## Mouse liver proteome before and after feeding following acute hepatocyte-specific glucocorticoid receptor deletion

Adult mice carrying a floxed glucocorticoid receptor gene (Nr3c1) had the receptor deleted acutely in hepatocytes, and control mice of the same genotype received a GFP control virus instead. Livers were collected unfed at zeitgeber time 12, when the lights go off and nocturnal mice begin to eat, and after feeding at zeitgeber times 14 and 18. The glucocorticoid receptor is a hormone-activated transcription factor that drives gluconeogenic and amino-acid-catabolic genes in the liver and also shapes daily patterns of hepatic lipid metabolism.

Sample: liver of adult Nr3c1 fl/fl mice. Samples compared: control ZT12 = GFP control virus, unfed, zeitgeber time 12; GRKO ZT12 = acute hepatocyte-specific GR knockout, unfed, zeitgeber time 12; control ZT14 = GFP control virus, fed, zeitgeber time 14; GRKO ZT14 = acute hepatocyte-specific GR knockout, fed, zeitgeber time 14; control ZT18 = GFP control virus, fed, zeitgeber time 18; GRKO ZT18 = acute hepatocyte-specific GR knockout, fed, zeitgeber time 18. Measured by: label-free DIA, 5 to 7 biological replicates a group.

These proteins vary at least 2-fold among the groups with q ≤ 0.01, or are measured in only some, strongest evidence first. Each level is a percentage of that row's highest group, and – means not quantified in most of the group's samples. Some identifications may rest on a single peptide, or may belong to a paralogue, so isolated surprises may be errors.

| symbol | protein id | protein name | control ZT12 | GRKO ZT12 | control ZT14 | GRKO ZT14 | control ZT18 | GRKO ZT18 |
| --- | --- | --- | --- | --- | --- | --- | --- | --- |
| Pdcd4 | Q61823 | Programmed cell death protein 4 | 100 | 100 | 43 | 40 | 23 | 18 |
| Tat | Q8QZR1 | Tyrosine aminotransferase | 62 | 22 | 100 | 59 | 85 | 75 |
| Cyp39a1 | Q9JKJ9 | 24-hydroxycholesterol 7-alpha-hydroxylase | 99 | 12 | 91 | 29 | 100 | 13 |
| Sult1d1 | Q3UZZ6 | Sulfotransferase 1 family member D1 | 100 | 53 | 74 | 39 | 99 | 42 |
| Errfi1 | Q99JZ7 | ERBB receptor feedback inhibitor 1 | 93 | 43 | 100 | 63 | 83 | 55 |
| Fmo5 | P97872 | Flavin-containing monooxygenase 5 | 87 | 45 | 83 | 44 | 100 | 52 |
| Serpina3m | Q03734 | Serine protease inhibitor A3M | 83 | 26 | 90 | 49 | 100 | 50 |
| Upp2 | Q8CGR7 | Uridine phosphorylase 2 | 93 | 80 | 100 | 72 | 49 | 34 |
| Ca3 | P16015 | Carbonic anhydrase 3 | 35 | 86 | 43 | 89 | 49 | 100 |
| Acaa1b | Q8VCH0 | 3-ketoacyl-CoA thiolase B, peroxisomal | 27 | 76 | 40 | 100 | 41 | 84 |
| Gldc | Q91W43 | Glycine dehydrogenase (decarboxylating), mitochondrial | 92 | 53 | 91 | 54 | 100 | 50 |
| Acaa1a | Q921H8 | 3-ketoacyl-CoA thiolase A, peroxisomal | 35 | 81 | 41 | 88 | 48 | 100 |
| Plin2 | P43883 | Perilipin-2 | 48 | 84 | 22 | 71 | 56 | 100 |
| Aacs | Q9D2R0 | Acetoacetyl-CoA synthetase | 47 | 72 | 56 | 79 | 74 | 100 |
| Lgals1 | P16045 | Galectin-1 | 38 | 95 | 40 | 100 | 45 | 82 |
| Fau | P62862 | Ubiquitin-like FUBI-ribosomal protein eS30 fusion protein | 87 | 96 | 77 | 100 | 41 | 50 |
| St3gal5 | O88829 | Lactosylceramide alpha-2,3-sialyltransferase | 81 | 18 | 58 | – | 100 | – |
| Acot3 | Q9QYR7 | Acyl-coenzyme A thioesterase 3 | 19 | 94 | 19 | 66 | 41 | 100 |
| Inmt | P40936 | Indolethylamine N-methyltransferase | 51 | 98 | 38 | 81 | 57 | 100 |
| Serpina3n | Q91WP6 | Serine protease inhibitor A3N | 81 | 37 | 100 | 64 | 99 | 52 |
| Pck1 | Q9Z2V4 | Phosphoenolpyruvate carboxykinase, cytosolic [GTP] | 82 | 47 | 100 | 68 | 81 | 55 |
| Serpina3k | P07759 | Serine protease inhibitor A3K | 77 | 34 | 100 | 49 | 92 | 52 |
| Tf | Q921I1 | Serotransferrin | 48 | 46 | 99 | 68 | 86 | 100 |
| Ddah1 | Q9CWS0 | N(G),N(G)-dimethylarginine dimethylaminohydrolase 1 | 49 | 82 | 55 | 100 | 58 | 97 |
| Vnn1 | Q9Z0K8 | Pantetheinase | 51 | 100 | 45 | 99 | 42 | 90 |
| Oxct1 | Q9D0K2 | Succinyl-CoA:3-ketoacid coenzyme A transferase 1, mitochondrial | 29 | 51 | 100 | 37 | 33 | 36 |
| Chchd2 | Q9D1L0 | Coiled-coil-helix-coiled-coil-helix domain-containing protein 2 | 86 | 100 | 51 | 78 | 48 | 54 |
| Nnmt | O55239 | Nicotinamide N-methyltransferase | 100 | 58 | 77 | 51 | 88 | 39 |
| Urad | Q283N4 | 2-oxo-4-hydroxy-4-carboxy-5-ureidoimidazoline decarboxylase | 100 | 58 | 83 | 53 | 94 | 49 |
| Serpina1e | Q00898 | Alpha-1-antitrypsin 1-5 | 46 | 25 | 100 | 70 | 91 | 52 |
| Aldh3a2 | P47740 | Aldehyde dehydrogenase family 3 member A2 | 46 | 98 | 56 | 100 | 61 | 91 |
| Sult1a1 | P52840 | Sulfotransferase 1A1 | 91 | 74 | 63 | 48 | 100 | 60 |
| Thrsp | Q62264 | Thyroid hormone-inducible hepatic protein | 59 | 46 | 70 | 46 | 100 | 76 |
| Alas1 | Q8VC19 | 5-aminolevulinate synthase, non-specific, mitochondrial | 52 | 36 | 100 | 89 | 67 | 68 |
| Fga | E9PV24 | Fibrinogen alpha chain | 100 | 84 | 69 | 61 | 48 | 53 |
| Haus8 | Q99L00 | HAUS augmin-like complex subunit 8 | 47 | 90 | 55 | 92 | 54 | 100 |
| Acmsd | Q8R519 | 2-amino-3-carboxymuconate-6-semialdehyde decarboxylase | 78 | 51 | 89 | 57 | 100 | 50 |
| Selenbp2 | Q63836 | Selenium-binding protein 2 | 62 | 41 | 100 | 61 | 91 | 61 |
| Qki | Q9QYS9 | KH domain-containing RNA-binding protein QKI | 96 | 72 | 88 | 50 | 100 | 74 |
| Apoc4 | Q61268 | Apolipoprotein C-IV | 100 | 79 | 52 | 67 | 57 | 47 |
| R3hdm4 | Q4VBF2 | R3H domain-containing protein 4 | 88 | 100 | 72 | 87 | 50 | 57 |

Classic glucocorticoid-induced liver genes, tyrosine aminotransferase (Tat) and cytosolic PEPCK (Pck1), are lower in knockout livers at every time point, as are several Serpina3 family members and Cyp39a1. Lipid-handling proteins such as the peroxisomal thiolases Acaa1a and Acaa1b, Acot3 and perilipin-2 are higher in knockout livers throughout. Because the unfed samples were also taken at an earlier clock time, differences between the first time point and the later ones mix feeding state with time of day.